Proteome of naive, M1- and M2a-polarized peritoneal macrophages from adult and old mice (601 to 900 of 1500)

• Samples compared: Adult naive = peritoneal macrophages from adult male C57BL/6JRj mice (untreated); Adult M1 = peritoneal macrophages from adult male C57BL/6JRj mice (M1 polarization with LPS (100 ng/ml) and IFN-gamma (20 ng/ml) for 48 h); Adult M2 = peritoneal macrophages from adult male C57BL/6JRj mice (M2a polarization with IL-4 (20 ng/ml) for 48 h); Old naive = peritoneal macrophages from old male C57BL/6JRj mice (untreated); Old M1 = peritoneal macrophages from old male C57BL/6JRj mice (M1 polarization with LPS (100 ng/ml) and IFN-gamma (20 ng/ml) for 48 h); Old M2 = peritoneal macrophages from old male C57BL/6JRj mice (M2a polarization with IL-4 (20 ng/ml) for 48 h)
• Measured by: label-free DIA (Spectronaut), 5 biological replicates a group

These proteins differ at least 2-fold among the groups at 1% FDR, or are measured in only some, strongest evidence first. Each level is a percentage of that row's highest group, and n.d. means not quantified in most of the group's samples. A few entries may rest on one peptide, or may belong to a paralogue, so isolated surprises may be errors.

gene_name	protein	Adult naive	Adult M1	Adult M2	Old naive	Old M1	Old M2
G3bp2	Ras GTPase-activating protein-binding protein 2	80	87	73	36	100	73
mt-Co3	Cytochrome c oxidase subunit 3	100	n.d.	31	89	n.d.	58
Arg2	Arginase-2, mitochondrial	37	73	34	n.d.	100	24
Rabac1	Prenylated Rab acceptor protein 1	35	85	69	48	100	62
Sec61g	Protein transport protein Sec61 subunit gamma	100	28	42	46	22	60
Slc44a1	Choline transporter-like protein 1	41	100	24	33	60	54
Alg9	Alpha-1,2-mannosyltransferase ALG9	100	32	32	47	63	42
Gnb3	Guanine nucleotide-binding protein G(I)/G(S)/G(T) subunit beta-3	45	100	92	39	67	55
Mrps34	Small ribosomal subunit protein mS34	63	n.d.	76	100	29	95
Spns1	Protein spinster homolog 1	22	32	75	21	48	100
Ercc2	General transcription and DNA repair factor IIH helicase subunit XPD	100	n.d.	22	26	n.d.	18
Pigt	GPI-anchor transamidase component PIGT	100	45	80	72	60	77
Ltc4s	Leukotriene C4 synthase	46	100	34	72	64	30
Sh3bgrl	Adapter Sh3bgrl	79	29	37	100	35	49
Git2	ARF GTPase-activating protein GIT2	69	100	39	65	53	55
Tmem33	Transmembrane protein 33	37	100	57	36	70	43
Oxa1l	Mitochondrial inner membrane protein OXA1L	61	77	100	40	50	100
Rcn2	Reticulocalbin-2	43	100	44	61	47	43
Jpt1	Jupiter microtubule associated homolog 1	91	100	30	53	47	36
Slc38a10	Solute carrier family 38 member 10	33	100	95	28	79	95
Flad1	FAD synthase	32	91	100	42	58	90
Pcbp2	Poly(rC)-binding protein 2	100	40	42	97	46	54
Cbx1	Chromobox protein homolog 1	31	68	56	100	52	34
Arl6ip5	PRA1 family protein 3	95	29	71	79	56	100
Plp2	Proteolipid protein 2	42	45	89	71	45	100
Cd44	CD44 antigen	100	71	33	51	40	39
Septin6	Septin-6	100	82	31	92	73	42
Ppp1r11	E3 ubiquitin-protein ligase PPP1R11	92	48	32	100	59	66
Cd82	CD82 antigen	57	37	28	100	63	31
Xpo5	Exportin-5	74	30	72	100	48	64
Arl3	ADP-ribosylation factor-like protein 3	35	100	53	51	59	49
Mrpl24	Large ribosomal subunit protein uL24m	36	n.d.	100	61	37	74
Lpl	Lipoprotein lipase	58	60	63	27	27	100
Clip1	CAP-Gly domain-containing linker protein 1	49	91	67	47	100	64
Inpp5b	Type II inositol 1,4,5-trisphosphate 5-phosphatase	51	62	27	43	100	24
Gvin1	Interferon-induced very large GTPase 1	49	74	93	67	94	100
Cttn	Src substrate cortactin	37	100	66	51	75	97
Use1	Vesicle transport protein USE1	33	60	100	65	75	68
Pou2f1	POU domain, class 2, transcription factor 1	60	n.d.	42	100	42	35
Ak1	Adenylate kinase isoenzyme 1	n.d.	n.d.	12	n.d.	9	100
Fam162a	Protein FAM162A	78	95	42	67	100	44
S100a9	Protein S100-A9	28	n.d.	100	60	n.d.	n.d.
Cpsf4	Cleavage and polyadenylation specificity factor subunit 4	100	n.d.	28	53	n.d.	34
Tjp2	Tight junction protein 2	26	39	50	20	100	32
Gpsm3	G-protein-signaling modulator 3	29	88	100	75	78	75
Parp14	Protein mono-ADP-ribosyltransferase PARP14	60	100	43	43	100	42
Cisd1	CDGSH iron-sulfur domain-containing protein 1	82	53	91	100	49	93
Wwp2	NEDD4-like E3 ubiquitin-protein ligase WWP2	86	n.d.	98	100	37	91
Gna13	Guanine nucleotide-binding protein subunit alpha-13	49	100	60	45	76	53
Cnn3	Calponin-3	36	86	39	75	100	39
Mcpt4	Mast cell protease 4	64	100	68	32	57	20
G3bp1	Ras GTPase-activating protein-binding protein 1	100	87	87	42	70	73
Sptlc1	Serine palmitoyltransferase 1	43	100	95	48	84	76
Suclg2	Succinate--CoA ligase [GDP-forming] subunit beta, mitochondrial	98	55	54	100	50	49
Padi2	Protein-arginine deiminase type-2	34	100	28	44	15	19
Alox5	Polyunsaturated fatty acid 5-lipoxygenase	100	56	39	78	51	44
Rac2	Ras-related C3 botulinum toxin substrate 2	100	66	45	89	65	35
Slamf7	SLAM family member 7	n.d.	71	53	n.d.	100	47
Ptpn7	Tyrosine-protein phosphatase non-receptor type 7	53	26	100	84	79	86
Pcbp1	Poly(rC)-binding protein 1	100	40	41	50	32	43
St13	Hsc70-interacting protein	100	36	52	84	40	61
Plcg2	1-phosphatidylinositol 4,5-bisphosphate phosphodiesterase gamma-2	61	52	50	100	48	52
Mrps27	Small ribosomal subunit protein mS27	66	24	100	84	44	78
Apool	MICOS complex subunit Mic27	59	61	37	100	61	71
Clasp1	CLIP-associating protein 1	55	16	100	46	82	78
Mug1	Murinoglobulin-1	100	43	35	84	38	38
Dynll2	Dynein light chain 2, cytoplasmic	100	45	27	19	40	27
Ssr1	Translocon-associated protein subunit alpha	17	82	100	48	71	20
Rnps1	RNA-binding protein with serine-rich domain 1	57	100	48	65	44	32
Pgap2	Acyltransferase PGAP2	28	n.d.	100	n.d.	n.d.	97
Lrrfip2	Leucine-rich repeat flightless-interacting protein 2	37	63	57	45	100	65
Mdh2	Malate dehydrogenase, mitochondrial	38	100	47	50	58	49
Pmm2	Phosphomannomutase 2	33	100	36	25	23	34
Ptma	Prothymosin alpha	42	33	80	100	31	58
Hip1	Huntingtin-interacting protein 1	48	52	90	52	58	100
Src	Proto-oncogene tyrosine-protein kinase Src	n.d.	100	21	n.d.	89	27
Stxbp1	Syntaxin-binding protein 1	40	92	48	39	100	57
Nme4	Nucleoside diphosphate kinase, mitochondrial	100	n.d.	22	33	19	41
Smg9	Nonsense-mediated mRNA decay factor SMG9	37	100	53	35	80	40
Rbpms	RNA-binding protein with multiple splicing	100	77	47	74	90	43
Sdha	Succinate dehydrogenase [ubiquinone] flavoprotein subunit, mitochondrial	83	49	82	100	51	78
Cfl1	Cofilin-1	100	39	45	48	40	26
Hpse	Heparanase	30	61	59	54	100	85
Akt1s1	Proline-rich AKT1 substrate 1	55	31	100	41	85	81
Slc6a6	Sodium- and chloride-dependent taurine transporter	70	29	100	62	65	98
Fabp7	Fatty acid-binding protein, brain	35	70	51	47	100	49
Ndufab1	Acyl carrier protein, mitochondrial	100	33	37	69	34	56
Tbxas1	Thromboxane-A synthase	61	50	100	49	51	88
Csf2ra	Granulocyte-macrophage colony-stimulating factor receptor subunit alpha	67	n.d.	85	41	n.d.	100
Rpn2	Dolichyl-diphosphooligosaccharide--protein glycosyltransferase subunit 2	100	66	65	49	57	45
Oas3	2'-5'-oligoadenylate synthase 3	36	100	50	41	93	22
Ogn	Mimecan	61	53	27	100	71	31
Ripor2	Rho family-interacting cell polarization regulator 2	35	n.d.	22	100	n.d.	n.d.
Pilra	Paired immunoglobulin-like type 2 receptor alpha	100	29	24	25	38	24
Fdps	Farnesyl pyrophosphate synthase	61	44	93	47	47	100
Grcc10	Protein C10	77	38	100	86	69	96
Rab4b	Ras-related protein Rab-4B	52	43	39	100	45	50
Mcf2l	Guanine nucleotide exchange factor DBS	82	44	21	61	100	19
Tmub2	Transmembrane and ubiquitin-like domain-containing protein 2	39	n.d.	n.d.	n.d.	n.d.	100
H1-0	Histone H1.0	89	100	36	52	55	46
Pla2g4a	Cytosolic phospholipase A2	41	100	56	45	94	55
Zdhhc13	Palmitoyltransferase ZDHHC13	53	37	100	58	51	94
Rhbdf2	Inactive rhomboid protein 2	43	71	100	n.d.	65	75
Wdfy2	WD repeat and FYVE domain-containing protein 2	26	n.d.	99	78	40	100
Ampd3	AMP deaminase 3	75	96	42	43	100	53
Atp6v0a2	V-type proton ATPase 116 kDa subunit a 2	61	33	94	68	53	100
Nceh1	Neutral cholesterol ester hydrolase 1	100	37	61	47	46	57
Rpsa	Small ribosomal subunit protein uS2	62	42	33	100	33	30
Rsl1d1	Ribosomal L1 domain-containing protein 1	100	n.d.	37	63	n.d.	62
Cd200r1	Cell surface glycoprotein CD200 receptor 1	56	n.d.	96	n.d.	30	100
Pdap1	28 kDa heat- and acid-stable phosphoprotein	34	100	80	68	72	74
Pros1	Vitamin K-dependent protein S	36	n.d.	81	25	100	74
Mindy1	Ubiquitin carboxyl-terminal hydrolase MINDY-1	37	62	100	40	52	95
Dbi	Acyl-CoA-binding protein	45	100	40	30	88	40
Fbl	rRNA 2'-O-methyltransferase fibrillarin	28	100	61	65	44	34
Armh3	Armadillo-like helical domain-containing protein 3	81	28	75	68	100	99
Ctsl	Procathepsin L	20	100	42	21	63	37
Oard1	ADP-ribose glycohydrolase OARD1	61	n.d.	23	100	47	25
F7	Coagulation factor VII	40	n.d.	60	n.d.	23	100
Ppp1r10	Serine/threonine-protein phosphatase 1 regulatory subunit 10	100	n.d.	20	54	43	42
Nudt2	Bis(5'-nucleosyl)-tetraphosphatase [asymmetrical]	74	35	100	76	63	87
Auh	Methylglutaconyl-CoA hydratase, mitochondrial	38	51	95	48	43	100
Sort1	Sortilin	99	n.d.	41	100	44	50
Tekt1	Tektin-1	92	90	67	29	86	100
Gapdh	Glyceraldehyde-3-phosphate dehydrogenase	100	56	24	46	47	27
Cirbp	Cold-inducible RNA-binding protein	52	100	42	55	57	18
Rrm1	Ribonucleoside-diphosphate reductase large subunit	27	100	48	47	35	49
Mif	Macrophage migration inhibitory factor	67	100	32	61	80	33
Mbnl1	Muscleblind-like protein 1	71	n.d.	77	100	42	84
Cd209e	CD209 antigen-like protein E	n.d.	n.d.	25	n.d.	100	40
Isyna1	Inositol-3-phosphate synthase 1	54	38	95	55	44	100
Cxcl10	C-X-C motif chemokine 10	n.d.	100	n.d.	n.d.	43	n.d.
Pttg1ip	Pituitary tumor-transforming gene 1 protein-interacting protein	49	96	100	44	99	99
Rhog	Rho-related GTP-binding protein RhoG	84	100	79	44	74	51
Yif1b	Protein YIF1B	33	65	100	58	70	64
Ano6	Anoctamin-6	73	54	75	45	55	100
Prkcd	Protein kinase C delta type	49	73	70	41	56	100
Fbxo4	F-box only protein 4	25	100	90	52	81	79
Pik3r1	Phosphatidylinositol 3-kinase regulatory subunit alpha	94	42	52	100	34	62
Cma1	Chymase	78	99	70	33	100	40
Ceacam2	Cell adhesion molecule CEACAM2	100	n.d.	n.d.	26	n.d.	n.d.
Bst1	ADP-ribosyl cyclase/cyclic ADP-ribose hydrolase 2	100	90	40	87	76	39
Ms4a1	B-lymphocyte antigen CD20	100	29	31	95	37	34
Fkbp4	Peptidyl-prolyl cis-trans isomerase FKBP4	100	48	65	77	50	53
Adam8	Disintegrin and metalloproteinase domain-containing protein 8	65	30	63	67	26	100
Otud6b	Deubiquitinase OTUD6B	33	100	85	39	75	63
Cd1d1	Antigen-presenting glycoprotein CD1d1	61	79	48	43	100	55
Snrpd3	Small nuclear ribonucleoprotein Sm D3	100	70	32	90	53	42
Hspa4l	Heat shock 70 kDa protein 4L	59	100	50	45	77	54
Thumpd1	THUMP domain-containing protein 1	100	45	45	91	59	41
Ccdc88b	Coiled-coil domain-containing protein 88B	42	88	64	36	100	59
Stat6	Signal transducer and transcription activator 6	100	45	52	97	61	67
Dok2	Docking protein 2	57	40	79	53	63	100
Stat5a	Signal transducer and activator of transcription 5A	72	42	97	71	76	100
Prdx4	Peroxiredoxin-4	51	100	85	34	75	54
Nub1	NEDD8 ultimate buster 1	66	100	49	38	68	45
Ptpn6	Tyrosine-protein phosphatase non-receptor type 6	82	49	53	100	57	51
Pi4kb	Phosphatidylinositol 4-kinase beta	26	96	88	58	100	58
Arhgef2	Rho guanine nucleotide exchange factor 2	75	82	82	38	100	83
Abca1	Phospholipid-transporting ATPase ABCA1	67	100	40	53	93	35
Cars2	Probable cysteine--tRNA ligase, mitochondrial	91	n.d.	100	98	42	97
Dnm3	Dynamin-3	100	26	60	51	58	72
Igfbp6	Insulin-like growth factor-binding protein 6	36	36	22	100	46	41
Itgb2	Integrin beta-2	100	43	49	56	40	53
Pkn1	Serine/threonine-protein kinase N1	100	60	55	50	53	41
Oasl2	2'-5'-oligoadenylate synthase-like protein 2	24	65	21	49	100	29
B3glct	Beta-1,3-glucosyltransferase	18	n.d.	n.d.	n.d.	100	63
Limd1	LIM domain-containing protein 1	50	100	69	40	87	51
Ykt6	Synaptobrevin homolog YKT6	48	100	69	61	92	65
Cers2	Ceramide synthase 2	37	78	100	39	69	84
Kbtbd11	Kelch repeat and BTB domain-containing protein 11	68	100	57	84	62	37
Ablim1	Actin-binding LIM protein 1	31	n.d.	32	100	n.d.	40
Cxcr4	C-X-C chemokine receptor type 4	26	n.d.	64	55	100	41
Igfbp3	Insulin-like growth factor-binding protein 3	22	68	29	100	98	92
Ppp2r1b	Serine/threonine-protein phosphatase 2A 65 kDa regulatory subunit A beta isoform	40	49	100	68	70	95
Cd79a	B-cell antigen receptor complex-associated protein alpha chain	63	n.d.	26	100	n.d.	32
Slc16a10	Monocarboxylate transporter 10	100	n.d.	27	23	37	34
Pyhin1	Pyrin and HIN domain-containing protein 1	63	90	32	100	77	37
Atp5po	ATP synthase peripheral stalk subunit OSCP, mitochondrial	100	52	70	98	46	78
Ubr4	E3 ubiquitin-protein ligase UBR4	47	70	70	64	100	74
Golga2	Golgin subfamily A member 2	61	75	93	46	100	75
Setd3	Actin-histidine N-methyltransferase	56	62	96	45	83	100
P01637	Ig kappa chain V-V region T1	29	37	35	100	88	62
Arln	Sarcoplasmic/endoplasmic reticulum calcium ATPase regulator ARLN	100	27	58	69	64	53
Aldh1a2	Retinal dehydrogenase 2	40	52	100	29	55	65
Oas1a	2'-5'-oligoadenylate synthase 1A	55	83	41	39	100	47
Slc30a7	Zinc transporter 7	45	52	72	67	100	69
Tmem176b	Transmembrane protein 176B	56	n.d.	100	18	n.d.	62
Arhgap15	Rho GTPase-activating protein 15	100	27	37	52	37	28
Rab27a	Ras-related protein Rab-27A	100	55	35	89	60	42
Srsf2	Serine/arginine-rich splicing factor 2	100	37	39	100	45	37
Pik3r2	Phosphatidylinositol 3-kinase regulatory subunit beta	41	n.d.	84	54	43	100
Hspbp1	Hsp70-binding protein 1	87	36	82	98	75	100
Plxna1	Plexin-A1	43	48	100	33	80	71
C5ar1	C5a anaphylatoxin chemotactic receptor 1	100	59	48	94	67	37
Lsm8	U6 snRNA-associated Sm-like protein LSm8	83	43	48	100	45	52
Synrg	Synergin gamma	35	52	83	55	100	77
Rab22a	Ras-related protein Rab-22A	42	87	81	54	100	65
Snrpa1	U2 small nuclear ribonucleoprotein A'	76	60	39	100	55	49
H1-4	Histone H1.4	79	67	38	100	36	52
Mgst1	Microsomal glutathione S-transferase 1	23	100	58	36	68	29
Hexb	Beta-hexosaminidase subunit beta	100	41	82	58	59	73
Aacs	Acetoacetyl-CoA synthetase	68	52	100	38	55	95
Gstm5	Glutathione S-transferase Mu 5	42	65	66	22	100	40
Gtf2b	Transcription initiation factor IIB	100	28	29	78	53	57
Asap1	Arf-GAP with SH3 domain, ANK repeat and PH domain-containing protein 1	67	45	96	56	57	100
Cyria	CYFIP-related Rac1 interactor A	94	93	42	100	78	47
Adam9	Disintegrin and metalloproteinase domain-containing protein 9	44	68	100	43	62	81
Ldlrap1	Low density lipoprotein receptor adapter protein 1	45	100	35	55	68	56
Cyfip2	Cytoplasmic FMR1-interacting protein 2	27	100	32	77	70	51
Acp2	Lysosomal acid phosphatase	62	69	100	45	75	85
Usp3	Ubiquitin carboxyl-terminal hydrolase 3	100	n.d.	65	70	32	29
Ppp1r12a	Protein phosphatase 1 regulatory subunit 12A	64	100	58	44	92	58
Elmo1	Engulfment and cell motility protein 1	100	52	52	64	56	46
Micos10	MICOS complex subunit Mic10	95	33	67	88	69	100
Rabggta	Geranylgeranyl transferase type-2 subunit alpha	56	35	38	100	53	46
Gcc1	GRIP and coiled-coil domain-containing protein 1	28	n.d.	61	27	100	32
Fbxl8	F-box/LRR-repeat protein 8	100	n.d.	34	93	n.d.	69
Prg4	Proteoglycan 4	60	100	35	38	55	43
Stom	Stomatin	69	84	37	81	100	63
Borcs5	BLOC-1-related complex subunit 5	99	64	41	100	42	47
Med15	Mediator of RNA polymerase II transcription subunit 15	78	29	100	58	72	33
Hyou1	Hypoxia up-regulated protein 1	65	61	92	48	54	100
Ewsr1	RNA-binding protein EWS	87	27	42	35	100	38
Cd36	Platelet glycoprotein 4	59	60	85	43	50	100
Npm1	Nucleophosmin	100	71	48	61	63	38
Anxa3	Annexin A3	100	60	41	66	61	47
Col6a1	Collagen alpha-1(VI) chain	90	51	31	100	48	29
Znf787	Zinc finger protein 787	100	35	62	79	40	71
Cd38	ADP-ribosyl cyclase/cyclic ADP-ribose hydrolase 1	48	84	46	82	100	52
Anxa11	Annexin A11	65	34	42	100	43	46
Gm2a	Ganglioside GM2 activator	47	56	95	43	63	100
B4galnt1	Beta-1,4 N-acetylgalactosaminyltransferase 1	88	n.d.	29	100	98	40
Adcy7	Adenylate cyclase type 7	27	n.d.	63	21	100	70
Yaf2	YY1-associated factor 2	100	n.d.	n.d.	89	23	52
Rnasel	2-5A-dependent ribonuclease	39	79	57	58	100	72
Tial1	Nucleolysin TIAR	100	42	61	84	58	78
Ifi30	Gamma-interferon-inducible lysosomal thiol reductase	33	60	100	55	43	58
Nudt16l1	Tudor-interacting repair regulator protein	84	n.d.	52	100	n.d.	44
Cluh	Clustered mitochondria protein homolog	54	37	86	66	47	100
Stx18	Syntaxin-18	30	58	100	54	90	72
Map4k4	Mitogen-activated protein kinase kinase kinase kinase 4	35	79	55	61	100	41
Plxnd1	Plexin-D1	21	n.d.	99	n.d.	n.d.	100
Itpr3	Inositol 1,4,5-trisphosphate-gated calcium channel ITPR3	31	27	42	100	38	31
Gas7	Growth arrest-specific protein 7	88	100	45	73	80	53
Ublcp1	Ubiquitin-like domain-containing CTD phosphatase 1	48	28	41	100	40	42
Glmn	Glomulin	84	n.d.	41	100	52	56
Psmb5	Proteasome subunit beta type-5	62	57	98	26	62	100
Spart	Spartin	46	46	86	20	100	74
Snx17	Sorting nexin-17	75	n.d.	90	100	39	73
Rpl36	Large ribosomal subunit protein eL36	100	54	63	87	44	90
Lbr	Delta(14)-sterol reductase LBR	73	100	55	88	45	40
Sdhaf2	Succinate dehydrogenase assembly factor 2, mitochondrial	100	60	46	28	32	52
Sart3	Spliceosome associated factor 3, U4/U6 recycling protein	72	63	54	100	53	49
Stag2	Cohesin subunit SA-2	90	37	43	100	49	40
Lcat	Phosphatidylcholine-sterol acyltransferase	100	26	n.d.	94	45	20
Rpl18a	Large ribosomal subunit protein eL20	100	40	68	78	36	94
Anxa6	Annexin A6	100	69	53	73	62	48
Supt4h1a/Supt4h1b	Transcription elongation factor SPT4-A	n.d.	82	24	100	n.d.	n.d.
Rps17	Small ribosomal subunit protein eS17	55	66	83	46	74	100
Glb1	Beta-galactosidase	100	48	40	75	43	45
Ndufb8	NADH dehydrogenase [ubiquinone] 1 beta subcomplex subunit 8, mitochondrial	85	100	86	90	38	99
Gba1	Lysosomal acid glucosylceramidase	40	51	69	37	100	66
Gosr1	Golgi SNAP receptor complex member 1	36	84	100	29	46	42
Wdr81	WD repeat-containing protein 81	43	42	100	48	70	95
Snx1	Sorting nexin-1	49	73	100	54	76	84
Clec7a	C-type lectin domain family 7 member A	34	28	100	55	31	53
Ripk3	Receptor-interacting serine/threonine-protein kinase 3	44	82	73	62	100	72
Pabpn1	Polyadenylate-binding protein 2	63	100	65	54	69	46
Ubxn4	UBX domain-containing protein 4	36	100	76	41	89	91
Paox	Peroxisomal N(1)-acetyl-spermine/spermidine oxidase	100	58	65	37	23	47
Inpp1	Inositol polyphosphate 1-phosphatase	67	100	50	60	75	39
H2az1/H2az2	Histone H2A.Z	40	100	28	68	41	73
Aldh16a1	Aldehyde dehydrogenase family 16 member A1	56	49	100	66	61	79
Tor3a	Torsin-3A	49	100	45	50	89	50
Fah	Fumarylacetoacetase	38	n.d.	29	100	29	23
Mrpl47	Large ribosomal subunit protein uL29m	60	n.d.	100	66	47	86
Glul	Glutamine synthetase	56	50	40	100	47	51
Aif1	Allograft inflammatory factor 1	49	33	100	38	57	74
Amdhd2	N-acetylglucosamine-6-phosphate deacetylase	54	49	100	59	71	84
Ahcy	Adenosylhomocysteinase	71	67	54	100	62	46
Cnn2	Calponin-2	53	52	35	100	33	43
Vamp8	Vesicle-associated membrane protein 8	100	47	63	88	37	73
Uap1l1	UDP-N-acetylhexosamine pyrophosphorylase-like protein 1	74	45	100	67	65	100
Tmcc1	Transmembrane and coiled-coil domains protein 1	100	98	40	76	69	67
H2-D1	H-2 class I histocompatibility antigen, D-B alpha chain	100	73	70	29	90	54
Ergic1	Endoplasmic reticulum-Golgi intermediate compartment protein 1	69	100	40	57	32	42
Taldo1	Transaldolase	86	87	60	42	100	60
Pi16	Peptidase inhibitor 16	93	n.d.	n.d.	100	n.d.	24
Taok1	Serine/threonine-protein kinase TAO1	100	28	35	40	48	62
Bcl10	B-cell lymphoma/leukemia 10	44	96	61	82	100	45
Pikfyve	1-phosphatidylinositol 3-phosphate 5-kinase	30	25	57	31	100	56
Iscu	Iron-sulfur cluster assembly enzyme ISCU	79	38	73	86	45	100
Hspa9	Stress-70 protein, mitochondrial	100	58	45	72	51	47
Casp1	Caspase-1	54	83	59	57	100	50
Q8VE95	UPF0598 protein C8orf82 homolog	52	42	46	100	51	48
P01756	Ig heavy chain V region MOPC 104E	56	27	69	100	58	35
Dpm1	Dolichol-phosphate mannosyltransferase subunit 1	41	80	61	39	100	67
Rprd1b	Regulation of nuclear pre-mRNA domain-containing protein 1B	81	70	54	100	60	46
Hdgf	Hepatoma-derived growth factor	100	96	47	74	63	44